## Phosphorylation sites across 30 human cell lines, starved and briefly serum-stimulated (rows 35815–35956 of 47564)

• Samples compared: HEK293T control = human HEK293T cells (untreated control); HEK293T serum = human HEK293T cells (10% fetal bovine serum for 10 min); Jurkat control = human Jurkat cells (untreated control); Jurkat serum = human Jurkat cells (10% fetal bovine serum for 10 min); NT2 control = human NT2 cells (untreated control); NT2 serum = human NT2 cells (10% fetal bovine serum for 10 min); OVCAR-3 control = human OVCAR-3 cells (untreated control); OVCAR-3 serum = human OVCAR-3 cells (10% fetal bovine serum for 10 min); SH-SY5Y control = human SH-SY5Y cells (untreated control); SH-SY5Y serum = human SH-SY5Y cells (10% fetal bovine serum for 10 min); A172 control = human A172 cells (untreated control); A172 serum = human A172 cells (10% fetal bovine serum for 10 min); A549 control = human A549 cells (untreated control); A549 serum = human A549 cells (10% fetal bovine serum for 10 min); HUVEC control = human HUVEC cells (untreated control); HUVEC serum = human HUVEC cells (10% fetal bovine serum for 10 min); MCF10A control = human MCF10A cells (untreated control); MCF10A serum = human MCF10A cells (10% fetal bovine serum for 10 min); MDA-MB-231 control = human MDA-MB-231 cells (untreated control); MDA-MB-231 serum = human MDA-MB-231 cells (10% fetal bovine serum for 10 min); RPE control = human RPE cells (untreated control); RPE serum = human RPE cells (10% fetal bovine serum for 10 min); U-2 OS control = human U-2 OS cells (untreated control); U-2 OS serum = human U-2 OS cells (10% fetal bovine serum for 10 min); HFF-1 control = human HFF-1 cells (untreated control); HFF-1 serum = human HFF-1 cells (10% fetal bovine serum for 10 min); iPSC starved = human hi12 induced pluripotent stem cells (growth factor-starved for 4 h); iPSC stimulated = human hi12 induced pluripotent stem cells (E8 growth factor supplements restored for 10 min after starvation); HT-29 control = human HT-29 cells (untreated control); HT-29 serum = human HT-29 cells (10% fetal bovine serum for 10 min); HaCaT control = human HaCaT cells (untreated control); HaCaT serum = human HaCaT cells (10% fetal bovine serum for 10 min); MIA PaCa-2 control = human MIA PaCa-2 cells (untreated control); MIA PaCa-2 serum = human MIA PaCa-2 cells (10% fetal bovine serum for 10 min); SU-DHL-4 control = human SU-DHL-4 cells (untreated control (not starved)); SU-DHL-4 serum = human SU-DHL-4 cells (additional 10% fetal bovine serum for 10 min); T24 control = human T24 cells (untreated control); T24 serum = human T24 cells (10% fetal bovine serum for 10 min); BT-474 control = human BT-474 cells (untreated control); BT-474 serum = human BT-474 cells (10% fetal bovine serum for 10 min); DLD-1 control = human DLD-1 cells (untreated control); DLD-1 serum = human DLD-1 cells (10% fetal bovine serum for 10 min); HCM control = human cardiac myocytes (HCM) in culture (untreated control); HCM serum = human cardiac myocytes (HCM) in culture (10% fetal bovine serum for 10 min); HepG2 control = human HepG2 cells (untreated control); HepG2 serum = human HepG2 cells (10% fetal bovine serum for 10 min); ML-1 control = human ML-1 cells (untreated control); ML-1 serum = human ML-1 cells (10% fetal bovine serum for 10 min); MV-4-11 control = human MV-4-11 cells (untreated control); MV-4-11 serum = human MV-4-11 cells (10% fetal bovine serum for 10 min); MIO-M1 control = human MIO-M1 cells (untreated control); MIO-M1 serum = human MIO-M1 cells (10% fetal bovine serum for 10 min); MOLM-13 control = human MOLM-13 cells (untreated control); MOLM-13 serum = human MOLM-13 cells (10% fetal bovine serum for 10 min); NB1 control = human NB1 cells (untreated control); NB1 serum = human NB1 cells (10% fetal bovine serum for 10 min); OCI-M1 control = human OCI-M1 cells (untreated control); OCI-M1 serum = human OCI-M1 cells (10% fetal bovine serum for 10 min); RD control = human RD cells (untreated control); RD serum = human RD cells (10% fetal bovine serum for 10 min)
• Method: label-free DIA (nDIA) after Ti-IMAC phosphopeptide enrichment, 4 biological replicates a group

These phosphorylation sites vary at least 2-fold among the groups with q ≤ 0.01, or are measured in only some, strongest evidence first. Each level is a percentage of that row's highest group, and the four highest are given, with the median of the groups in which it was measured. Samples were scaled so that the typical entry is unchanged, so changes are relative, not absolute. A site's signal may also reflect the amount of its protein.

| gene name | residue | protein id | description | levels |
| --- | --- | --- | --- | --- |
| FLOT2 | S227 | Q14254 | Flotillin-2 | NB1 serum (100), NB1 control (89), HT-29 control (5), HT-29 serum (4) |
| TTC28 | S2227 | Q96AY4 | Tetratricopeptide repeat protein 28 | HUVEC serum (100), RD control (93), HFF-1 control (30), HUVEC control (28), median of 10 (15) |
| CNK3/IPCEF1 | S333 | G9CGD6 | CNK3/IPCEF1 fusion protein | HepG2 serum (100), HepG2 control (84), MIO-M1 control (19), OCI-M1 serum (8), median of 8 (7) |
| SEC16B | S234 | Q96JE7 | Protein transport protein Sec16B | HepG2 serum (100), HepG2 control (94), HCM serum (73), HCM control (70), median of 10 (35) |
| RUNX1 | S238 | Q01196 | Runt-related transcription factor 1 | U-2 OS control (100), U-2 OS serum (81), RD control (59), MIO-M1 serum (55), median of 10 (38) |
| LUZP1 | S772 | Q86V48 | Leucine zipper protein 1 | HCM control (100), HCM serum (64), ML-1 control (10), ML-1 serum (6) |
| TRUB1 | S101 | Q8WWH5 | Pseudouridylate synthase TRUB1 | OCI-M1 control (100), A172 serum (78), NB1 control (78), OCI-M1 serum (77), median of 26 (26) |
| HIVEP2 | S2083 | P31629 | Transcription factor HIVEP2 | SH-SY5Y serum (100), SH-SY5Y control (1) |
| WNK1 | T1757 | Q9H4A3 | Serine/threonine-protein kinase WNK1 | SU-DHL-4 control (100), HEK293T serum (92), HEK293T control (88), SU-DHL-4 serum (86), median of 16 (53) |
| HYOU1 | S461 | Q9Y4L1 | Hypoxia up-regulated protein 1 | OCI-M1 control (100), OCI-M1 serum (82), MOLM-13 control (4), MOLM-13 serum (3) |
| CHD4 | S822 | Q14839 | Chromodomain-helicase-DNA-binding protein 4 | SU-DHL-4 serum (100), SU-DHL-4 control (66), OCI-M1 serum (31), OCI-M1 control (24), median of 6 (24) |
| ANKRD26 | S314 | Q9UPS8 | Ankyrin repeat domain-containing protein 26 | A172 serum (100), A172 control (72), MDA-MB-231 control (40), iPSC stimulated (40), median of 14 (21) |
| PIK3CA | Y508 | P42336 | Phosphatidylinositol 4,5-bisphosphate 3-kinase catalytic subunit alpha isoform | HFF-1 serum (100), HCM serum (12), HFF-1 control (3), HCM control (1) |
| KNL1 | S1063 | Q8NG31 | Outer kinetochore KNL1 complex subunit KNL1 | RD serum (100), DLD-1 serum (55), DLD-1 control (18), OVCAR-3 control (15), median of 10 (13) |
| CECR2 | S902 | Q9BXF3 | Chromatin remodeling regulator CECR2 | iPSC stimulated (100), iPSC starved (99), NT2 control (9), NT2 serum (6) |
| STXBP4 | T465 | Q6ZWJ1 | Syntaxin-binding protein 4 | NT2 control (100), NT2 serum (75), T24 control (53), U-2 OS control (35), median of 8 (33) |
| SEPTIN1 | Y10 | Q8WYJ6 | Septin-1 | SU-DHL-4 serum (100), SU-DHL-4 control (94), Jurkat serum (8), Jurkat control (6) |
| EPHB4 | S777 | P54760 | Ephrin type-B receptor 4 | HUVEC serum (100), HUVEC control (72), BT-474 serum (66), MIA PaCa-2 serum (66), median of 24 (32) |
| KRT5 | S18 | P13647 | Keratin, type II cytoskeletal 5 | MCF10A serum (100), MCF10A control (44), HaCaT serum (6), HaCaT control (3) |
| TNRC6A | T726 | Q8NDV7 | Trinucleotide repeat-containing gene 6A protein | RD serum (100), RD control (21), A172 control (20), A172 serum (19), median of 8 (17) |
| CHAF1A | S123 | Q13111 | Chromatin assembly factor 1 subunit A | MOLM-13 serum (100), iPSC stimulated (81), Jurkat serum (76), MOLM-13 control (65), median of 10 (52) |
| SOWAHC | S226 | Q53LP3 | Ankyrin repeat domain-containing protein SOWAHC | HT-29 serum (100), HT-29 control (93), HepG2 control (86), HaCaT control (84), median of 40 (35) |
| KCTD3 | T608 | Q9Y597 | BTB/POZ domain-containing protein KCTD3 | HT-29 control (100), HT-29 serum (90), NT2 serum (57), NT2 control (51), median of 30 (25) |
| ZNF410 | S433 | Q86VK4 | Zinc finger protein 410 | SH-SY5Y serum (100), MV-4-11 serum (63), SH-SY5Y control (48), MV-4-11 control (46), median of 10 (39) |
| FAM83B | T782 | Q5T0W9 | Protein FAM83B | HaCaT control (100), OVCAR-3 control (91), BT-474 control (37), DLD-1 control (35), median of 12 (29) |
| SRP72 | S6 | O76094 | Signal recognition particle subunit SRP72 | U-2 OS control (100), Jurkat control (98), ML-1 control (92), Jurkat serum (92), median of 22 (47) |
| DIXDC1 | S593 | Q155Q3 | Dixin | HUVEC control (100), HUVEC serum (83), OVCAR-3 control (6), HEK293T serum (3), median of 6 (3) |
| ZNF281 | T654 | Q9Y2X9 | Zinc finger protein 281 | MCF10A serum (100), SU-DHL-4 serum (94), SU-DHL-4 control (57), OVCAR-3 serum (41), median of 6 (41) |
| HSD17B4 | S291 | P51659 | Peroxisomal multifunctional enzyme type 2 | HFF-1 serum (100), NT2 serum (60), HCM control (43), HCM serum (36), median of 14 (9) |
| BRAF | S335 | P15056 | Serine/threonine-protein kinase B-raf | SH-SY5Y serum (100), RD serum (62), Jurkat control (60), iPSC stimulated (60), median of 12 (52) |
| DRGX | S232 | A6NNA5 | Dorsal root ganglia homeobox protein | SH-SY5Y control (100), SH-SY5Y serum (2) |
| DST | S7525 | Q03001 | Dystonin | RD serum (100), MDA-MB-231 control (71), A172 serum (69), RD control (58), median of 8 (57) |
| ZNF446 | S146 | Q9NWS9 | Zinc finger protein 446 | A172 serum (100), A172 control (84), U-2 OS serum (55), OVCAR-3 control (21), median of 6 (21) |
| PEAK1 | S1057 | Q9H792 | Inactive tyrosine-protein kinase PEAK1 | OVCAR-3 control (100), U-2 OS control (15), OVCAR-3 serum (14), HUVEC control (14), median of 14 (7) |
| ZBTB40 | S159 | Q9NUA8 | Zinc finger and BTB domain-containing protein 40 | Jurkat serum (100), Jurkat control (69), MOLM-13 control (57), MOLM-13 serum (52), median of 32 (20) |
| DTL | S410 | Q9NZJ0 | Denticleless protein homolog | iPSC stimulated (100), iPSC starved (98), NT2 control (53), NT2 serum (43), median of 14 (27) |
| CKAP2 | T127 | Q8WWK9 | Cytoskeleton-associated protein 2 | DLD-1 control (100), OCI-M1 control (76), MDA-MB-231 serum (48), OCI-M1 serum (47), median of 8 (40) |
| ANKLE2 | S53 | Q86XL3 | Ankyrin repeat and LEM domain-containing protein 2 | iPSC starved (100), iPSC stimulated (91), SH-SY5Y control (42), NB1 control (36), median of 8 (27) |
| RPL7L1 | S68 | Q6DKI1 | Ribosomal protein uL30-like | MOLM-13 control (100), MOLM-13 serum (98), OCI-M1 control (26), MV-4-11 serum (25), median of 10 (22) |
| RBBP6 | S1347 | Q7Z6E9 | E3 ubiquitin-protein ligase RBBP6 | DLD-1 serum (100), DLD-1 control (57), HEK293T control (33), T24 control (22), median of 6 (22) |
| MYEF2 | S571 | Q9P2K5 | Myelin expression factor 2 | SU-DHL-4 control (100), SU-DHL-4 serum (78), Jurkat control (37), HT-29 serum (10), median of 6 (10) |
| SPG11 | S563 | Q96JI7 | Spatacsin | HCM serum (100), DLD-1 serum (92), T24 serum (78), MOLM-13 control (65), median of 8 (10) |
| MICAL3 | T887 | Q7RTP6 | [F-actin]-monooxygenase MICAL3 | OVCAR-3 serum (100), OVCAR-3 control (93), HEK293T control (89), ML-1 control (83), median of 14 (58) |
| PCLAF | S28 | Q15004 | PCNA-associated factor | HaCaT serum (100), MV-4-11 control (61), ML-1 serum (49), OVCAR-3 serum (36), median of 8 (13) |
| UTP11 | T90 | Q9Y3A2 | Probable U3 small nucleolar RNA-associated protein 11 | Jurkat control (100), MIA PaCa-2 control (58), HaCaT serum (51), HaCaT control (48), median of 14 (18) |
| LENG1 | S245 | Q96BZ8 | Leukocyte receptor cluster member 1 | OVCAR-3 serum (100), OVCAR-3 control (67), SH-SY5Y control (51), U-2 OS serum (35), median of 10 (25) |
| ADORA2A | S335 | P29274 | Adenosine receptor A2a | SH-SY5Y control (100), SH-SY5Y serum (82), HEK293T serum (30), SU-DHL-4 serum (30), median of 8 (19) |
| DISP2 | S1263 | A7MBM2 | Protein dispatched homolog 2 | HaCaT control (100), NB1 control (30), SH-SY5Y control (23), SH-SY5Y serum (23), median of 12 (5) |
| PCNT | S1248 | O95613 | Pericentrin | SU-DHL-4 serum (100), ML-1 control (50), SU-DHL-4 control (41), T24 serum (38), median of 10 (26) |
| KCTD3 | S612 | Q9Y597 | BTB/POZ domain-containing protein KCTD3 | HT-29 control (100), HT-29 serum (90), NT2 serum (57), NT2 control (51), median of 30 (25) |
| TERF2IP | T230 | Q9NYB0 | Telomeric repeat-binding factor 2-interacting protein 1 | MOLM-13 serum (100), SU-DHL-4 serum (91), OCI-M1 serum (57), OCI-M1 control (56), median of 8 (32) |
| ZFHX2 | S548 | Q9C0A1 | Zinc finger homeobox protein 2 | iPSC starved (100), iPSC stimulated (87), SH-SY5Y serum (33), SH-SY5Y control (16), median of 6 (16) |
| FAM120A | S849 | Q9NZB2 | Constitutive coactivator of PPAR-gamma-like protein 1 | RD control (100), RD serum (58), HFF-1 serum (34), HFF-1 control (27), median of 10 (8) |
| DVL3 | T133 | Q92997 | Segment polarity protein dishevelled homolog DVL-3 | HUVEC control (100), HEK293T serum (88), HUVEC serum (57), DLD-1 serum (46), median of 8 (39) |
| FGD6 | S226 | Q6ZV73 | FYVE, RhoGEF and PH domain-containing protein 6 | iPSC stimulated (100), iPSC starved (73), MIA PaCa-2 serum (38), DLD-1 serum (33), median of 6 (33) |
| ANO3 | S53 | Q9BYT9 | Anoctamin-3 | HFF-1 serum (100), HFF-1 control (2) |
| SEPTIN10 | S451 | Q9P0V9 | Septin-10 | RPE serum (100), MIO-M1 serum (76), RPE control (62), HCM control (54), median of 26 (31) |
| HIVEP2 | S2089 | P31629 | Transcription factor HIVEP2 | SH-SY5Y serum (100), SH-SY5Y control (1) |
| PIEZO1 | S1820 | Q92508 | Piezo-type mechanosensitive ion channel component 1 | U-2 OS serum (100), RPE serum (64), U-2 OS control (41), MDA-MB-231 serum (36), median of 10 (9) |
| FRMD4B | S608 | Q9Y2L6 | FERM domain-containing protein 4B | HT-29 serum (100), HaCaT control (26), HaCaT serum (25), HT-29 control (12), median of 6 (12) |
| PAK6 | S207 | Q9NQU5 | Serine/threonine-protein kinase PAK 6 | MCF10A control (100), DLD-1 control (73), HaCaT control (58), DLD-1 serum (35), median of 10 (20) |
| CDK5RAP2 | Y1017 | Q96SN8 | CDK5 regulatory subunit-associated protein 2 | RD serum (100), HT-29 control (71), HT-29 serum (57), RD control (52), median of 10 (14) |
| GAK | S1154 | O14976 | Cyclin-G-associated kinase | HCM serum (100), HCM control (57), ML-1 serum (56), MIO-M1 serum (41), median of 10 (20) |
| ATP11C | S1110 | Q8NB49 | Phospholipid-transporting ATPase IG | OVCAR-3 control (100), HCM control (59), A549 control (47), HepG2 serum (42), median of 12 (22) |
| MDC1 | S1399 | Q14676 | Mediator of DNA damage checkpoint protein 1 | HEK293T control (100), Jurkat control (80), Jurkat serum (73), HEK293T serum (67), median of 18 (41) |
| SDK1 | S2155 | Q7Z5N4 | Protein sidekick-1 | HFF-1 control (100), HFF-1 serum (88), SH-SY5Y control (18), SH-SY5Y serum (18), median of 6 (18) |
| GIPC1 | T104 | O14908 | PDZ domain-containing protein GIPC1 | OCI-M1 control (100), OCI-M1 serum (98), A172 serum (42), A172 control (36), median of 6 (36) |
| PLEC | S4673 | Q15149 | Plectin | HCM serum (100), HCM control (82), MCF10A control (71), MCF10A serum (55), median of 10 (26) |
| STIL | Y470 | Q15468 | SCL-interrupting locus protein | Jurkat control (100), OCI-M1 control (99), iPSC stimulated (85), Jurkat serum (61), median of 16 (13) |
| ZBTB48 | S169 | P10074 | Zinc finger and BTB domain-containing protein 48 | NT2 control (100), SH-SY5Y serum (82), NT2 serum (80), T24 serum (60), median of 8 (21) |
| SSRP1 | T4 | Q08945 | FACT complex subunit SSRP1 | MOLM-13 serum (100), MOLM-13 control (88), OCI-M1 serum (78), OCI-M1 control (71), median of 8 (57) |
| GRAMD1C | S531 | Q8IYS0 | Protein Aster-C | HCM serum (100), MCF10A serum (44), HCM control (27), HFF-1 serum (17), median of 8 (8) |
| HCLS1 | S299 | P14317 | Hematopoietic lineage cell-specific protein | SU-DHL-4 serum (100), MV-4-11 control (69), MV-4-11 serum (65), SU-DHL-4 control (58), median of 6 (58) |
| BCORL1 | S116 | Q5H9F3 | BCL-6 corepressor-like protein 1 | MIA PaCa-2 serum (100), U-2 OS serum (70), RPE serum (48), T24 serum (47), median of 10 (26) |
| JARID2 | T209 | Q92833 | Protein Jumonji | iPSC starved (100), Jurkat control (53), NT2 control (52), iPSC stimulated (51), median of 8 (29) |
| HTT | S2074 | P42858 | Huntingtin | NT2 serum (100), HEK293T serum (72), MV-4-11 control (52), SH-SY5Y serum (41), median of 12 (31) |
| VIRMA | S584 | Q69YN4 | Protein virilizer homolog | RD serum (100), MOLM-13 serum (79), iPSC stimulated (75), SH-SY5Y control (73), median of 24 (43) |
| SDC3 | Y431 | O75056 | Syndecan-3 | HFF-1 serum (100), MIO-M1 serum (9), MIO-M1 control (7), ML-1 control (6), median of 10 (4) |
| RAPGEF6 | S701 | Q8TEU7 | Rap guanine nucleotide exchange factor 6 | SU-DHL-4 serum (100), HEK293T control (67), SU-DHL-4 control (47), HT-29 control (40), median of 16 (16) |
| GAB1 | S651 | Q13480 | GRB2-associated-binding protein 1 | HEK293T control (100), HEK293T serum (70), DLD-1 control (65), HCM control (56), median of 14 (19) |
| AATF | S273 | Q9NY61 | Protein AATF | HEK293T control (100), MOLM-13 serum (95), Jurkat control (88), MOLM-13 control (85), median of 22 (58) |
| PRKD2 | Y378 | Q9BZL6 | Serine/threonine-protein kinase D2 | MV-4-11 serum (100), MOLM-13 control (93), MV-4-11 control (82), MOLM-13 serum (51), median of 6 (51) |
| TNRC6B | S563 | Q9UPQ9 | Trinucleotide repeat-containing gene 6B protein | SU-DHL-4 control (100), T24 serum (47), HT-29 serum (45), MCF10A serum (44), median of 28 (22) |
| LRIG1 | S889 | Q96JA1 | Leucine-rich repeats and immunoglobulin-like domains protein 1 | HCM control (100), HCM serum (39), OVCAR-3 control (17), HepG2 serum (16), median of 12 (13) |
| DSP | S2792 | P15924 | Desmoplakin | HepG2 control (100), HepG2 serum (93), BT-474 control (63), BT-474 serum (43), median of 6 (43) |
| DPP9 | S841 | Q86TI2 | Dipeptidyl peptidase 9 | MDA-MB-231 control (100), MDA-MB-231 serum (91), T24 control (46), HUVEC serum (38), median of 14 (25) |
| DOCK9 | S1270 | Q9BZ29 | Dedicator of cytokinesis protein 9 | HUVEC control (100), HUVEC serum (71), MCF10A serum (59), MCF10A control (39), median of 10 (13) |
| HECA | T275 | Q9UBI9 | Headcase protein homolog | HCM serum (100), HCM control (3) |
| AP2A1 | T653 | O95782 | AP-2 complex subunit alpha-1 | HFF-1 serum (100), HCM serum (20), HCM control (8), HFF-1 control (1) |
| CCDC102A | S26 | Q96A19 | Coiled-coil domain-containing protein 102A | U-2 OS serum (100), U-2 OS control (78), MDA-MB-231 control (67), OVCAR-3 control (54), median of 20 (29) |
| SH3KBP1 | S472 | Q96B97 | SH3 domain-containing kinase-binding protein 1 | MDA-MB-231 control (100), MDA-MB-231 serum (1) |
| AHNAK | S5318 | Q09666 | Neuroblast differentiation-associated protein AHNAK | HFF-1 control (100), HaCaT serum (70), HFF-1 serum (31), T24 control (30), median of 8 (29) |
| TTBK1 | T331 | Q5TCY1 | Tau-tubulin kinase 1 | NB1 control (100), NB1 serum (88), SH-SY5Y control (22), SH-SY5Y serum (3) |
| RNF25 | S343 | Q96BH1 | E3 ubiquitin-protein ligase RNF25 | RD serum (100), RD control (91), SU-DHL-4 serum (5), SU-DHL-4 control (3) |
| PPP1R12B | S29 | O60237 | Protein phosphatase 1 regulatory subunit 12B | HepG2 serum (100), HCM control (82), HCM serum (70), ML-1 serum (65), median of 18 (37) |
| PLEKHH2 | S565 | Q8IVE3 | Pleckstrin homology domain-containing family H member 2 | ML-1 control (100), iPSC stimulated (98), HFF-1 serum (89), iPSC starved (86), median of 20 (30) |
| MECP2 | T400 | P51608 | Methyl-CpG-binding protein 2 | Jurkat control (100), Jurkat serum (2) |
| SNX20 | S3 | Q7Z614 | Sorting nexin-20 | MV-4-11 serum (100), MV-4-11 control (89), MOLM-13 control (41), MOLM-13 serum (40), median of 6 (40) |
| MAP1A | T2265 | P78559 | Microtubule-associated protein 1A | HFF-1 serum (100), HFF-1 control (2) |
| COG1 | T657 | Q8WTW3 | Conserved oligomeric Golgi complex subunit 1 | A172 serum (100), HEK293T control (79), MIO-M1 serum (73), RPE serum (67), median of 32 (31) |
| RING1 | T243 | Q06587 | E3 ubiquitin-protein ligase RING1 | MOLM-13 control (100), MOLM-13 serum (73), U-2 OS serum (5), U-2 OS control (3) |
| HP1BP3 | S279 | Q5SSJ5 | Heterochromatin protein 1-binding protein 3 | MOLM-13 serum (100), MOLM-13 control (65), OCI-M1 control (36), MIO-M1 control (21), median of 8 (7) |
| ATP8B2 | S1183 | P98198 | Phospholipid-transporting ATPase ID | HFF-1 serum (100), HFF-1 control (36), RD control (25), RD serum (22), median of 8 (14) |
| GPR137 | T368 | Q96N19 | Integral membrane protein GPR137 | HCM serum (100), HCM control (39), A172 control (22), A172 serum (3) |
| IL1RAP | Y503 | Q9NPH3 | Interleukin-1 receptor accessory protein | iPSC starved (100), iPSC stimulated (62), Jurkat control (49), BT-474 control (42), median of 10 (27) |
| SEPTIN9 | Y278 | Q9UHD8 | Septin-9 | MOLM-13 control (100), MV-4-11 serum (95), Jurkat control (93), MOLM-13 serum (48), median of 10 (37) |
| ZZEF1 | T2074 | O43149 | Zinc finger ZZ-type and EF-hand domain-containing protein 1 | HT-29 serum (100), NB1 control (93), NB1 serum (85), HT-29 control (78), median of 6 (78) |
| BLTP3B | T472 | A0JNW5 | Bridge-like lipid transfer protein family member 3B | U-2 OS serum (100), U-2 OS control (2) |
| TAMALIN | S387 | Q7Z6J2 | Protein TAMALIN | HUVEC serum (100), HUVEC control (53), HCM serum (50), HCM control (31), median of 10 (19) |
| USP35 | T981 | Q9P2H5 | Ubiquitin carboxyl-terminal hydrolase 35 | HCM control (100), HCM serum (3) |
| IFNAR1 | T494 | P17181 | Interferon alpha/beta receptor 1 | Jurkat control (100), Jurkat serum (<1) |
| SLX4 | S1354 | Q8IY92 | Structure-specific endonuclease subunit SLX4 | A172 serum (100), HEK293T control (66), Jurkat serum (56), NB1 control (54), median of 20 (31) |
| NFATC1 | S286 | O95644 | Nuclear factor of activated T-cells, cytoplasmic 1 | SU-DHL-4 serum (100), SU-DHL-4 control (93), MV-4-11 serum (71), MV-4-11 control (3) |
| DNTTIP2 | T241 | Q5QJE6 | Deoxynucleotidyltransferase terminal-interacting protein 2 | SH-SY5Y serum (100), HepG2 serum (42), ML-1 serum (24), SH-SY5Y control (23), median of 10 (21) |
| NRG1 | S32 | Q02297 | Pro-neuregulin-1, membrane-bound isoform | HCM control (100), HCM serum (91), RD control (19), OVCAR-3 control (15), median of 10 (12) |
| HTT | S1870 | P42858 | Huntingtin | Jurkat serum (100), Jurkat control (90), SU-DHL-4 serum (12), A549 serum (10), median of 6 (10) |
| SETD1B | T265 | Q9UPS6 | Histone-lysine N-methyltransferase SETD1B | HT-29 control (100), BT-474 control (77), HT-29 serum (70), NB1 control (65), median of 10 (41) |
| ZMYND8 | S668 | Q9ULU4 | MYND-type zinc finger-containing chromatin reader ZMYND8 | SU-DHL-4 control (100), HT-29 control (97), SU-DHL-4 serum (78), HT-29 serum (78), median of 18 (31) |
| RBM17 | S63 | Q96I25 | Splicing factor 45 | Jurkat control (100), Jurkat serum (83), MOLM-13 control (30), MV-4-11 serum (29), median of 10 (10) |
| IRAG2 | S179 | Q12912 | Inositol 1,4,5-triphosphate receptor associated 2 | SU-DHL-4 serum (100), SU-DHL-4 control (100), OCI-M1 control (55), OCI-M1 serum (52), median of 8 (25) |
| MAP4K5 | S174 | Q9Y4K4 | Mitogen-activated protein kinase kinase kinase kinase 5 | MCF10A serum (100), MOLM-13 control (54), ML-1 control (37), ML-1 serum (11), median of 8 (10) |
| CFL1 | S160 | P23528 | Cofilin-1 | SU-DHL-4 control (100), MV-4-11 serum (94), RPE control (90), MV-4-11 control (72), median of 12 (54) |
| RHPN1 | S24 | Q8TCX5 | Rhophilin-1 | OVCAR-3 serum (100), ML-1 control (77), OVCAR-3 control (76), U-2 OS serum (53), median of 10 (40) |
| PDE7A | S95 | Q13946 | High affinity 3',5'-cyclic-AMP phosphodiesterase 7A | NT2 serum (100), NT2 control (43), MV-4-11 serum (43), MV-4-11 control (2) |
| RFC3 | S125 | P40938 | Replication factor C subunit 3 | SU-DHL-4 serum (100), SU-DHL-4 control (40), NT2 control (29), NT2 serum (26), median of 6 (26) |
| PROB1 | S150 | E7EW31 | Proline-rich basic protein 1 | RD serum (100), RD control (60), HFF-1 serum (54), HFF-1 control (5) |
| PHACTR4 | S342 | Q8IZ21 | Phosphatase and actin regulator 4 | T24 serum (100), NT2 serum (47), A549 serum (26), iPSC starved (24), median of 22 (13) |
| VCL | S345 | P18206 | Vinculin | RPE control (100), RPE serum (81), HUVEC serum (70), HUVEC control (66), median of 12 (19) |
| RBL2 | S965 | Q08999 | Retinoblastoma-like protein 2 | SU-DHL-4 control (100), SU-DHL-4 serum (2) |
| PALLD | S970 | Q8WX93 | Palladin | HFF-1 serum (100), U-2 OS serum (75), HFF-1 control (65), U-2 OS control (6) |
| DOCK11 | S296 | Q5JSL3 | Dedicator of cytokinesis protein 11 | MIA PaCa-2 control (100), MIA PaCa-2 serum (72), OVCAR-3 serum (15), SU-DHL-4 serum (11), median of 6 (11) |
| SUPT6H | S1701 | Q7KZ85 | Transcription elongation factor SPT6 | SH-SY5Y serum (100), Jurkat serum (87), Jurkat control (57), NT2 serum (51), median of 14 (31) |
| PRRC2A | T2093 | P48634 | Protein PRRC2A | iPSC stimulated (100), iPSC starved (80), OCI-M1 serum (62), DLD-1 serum (38), median of 14 (25) |
| PRKD3 | T17 | O94806 | Serine/threonine-protein kinase D3 | HFF-1 serum (100), HFF-1 control (3) |
| NKTR | S347 | P30414 | NK-tumor recognition protein | SU-DHL-4 control (100), SU-DHL-4 serum (94), NT2 serum (73), NT2 control (60), median of 6 (60) |
| PRUNE2 | S1670 | Q8WUY3 | Protein prune homolog 2 | NB1 control (100), NB1 serum (54), iPSC stimulated (7), iPSC starved (4) |
| RABGAP1L | S71 | Q5R372 | Rab GTPase-activating protein 1-like | DLD-1 serum (100), T24 serum (31), DLD-1 control (2), T24 control (<1) |
| SMARCAD1 | S67 | Q9H4L7 | SWI/SNF-related matrix-associated actin-dependent regulator of chromatin subfamily A containing DEAD/H box 1 | Jurkat control (100), Jurkat serum (3) |
| FARP1 | T910 | Q9Y4F1 | FERM, ARHGEF and pleckstrin domain-containing protein 1 | HepG2 serum (100), HepG2 control (59), SH-SY5Y control (19), NB1 serum (8), median of 6 (8) |
| LRBA | S1785 | P50851 | Lipopolysaccharide-responsive and beige-like anchor protein | NT2 control (100), Jurkat control (80), HFF-1 serum (7), Jurkat serum (4), median of 6 (4) |
| HLA-A | Y344 | P04439 | HLA class I histocompatibility antigen, A alpha chain | HFF-1 control (100), HFF-1 serum (80), MIO-M1 control (45), RD serum (25), median of 10 (21) |
| GLE1 | T115 | Q53GS7 | mRNA export factor GLE1 | HepG2 serum (100), MDA-MB-231 serum (44), HepG2 control (38), NT2 serum (33), median of 10 (24) |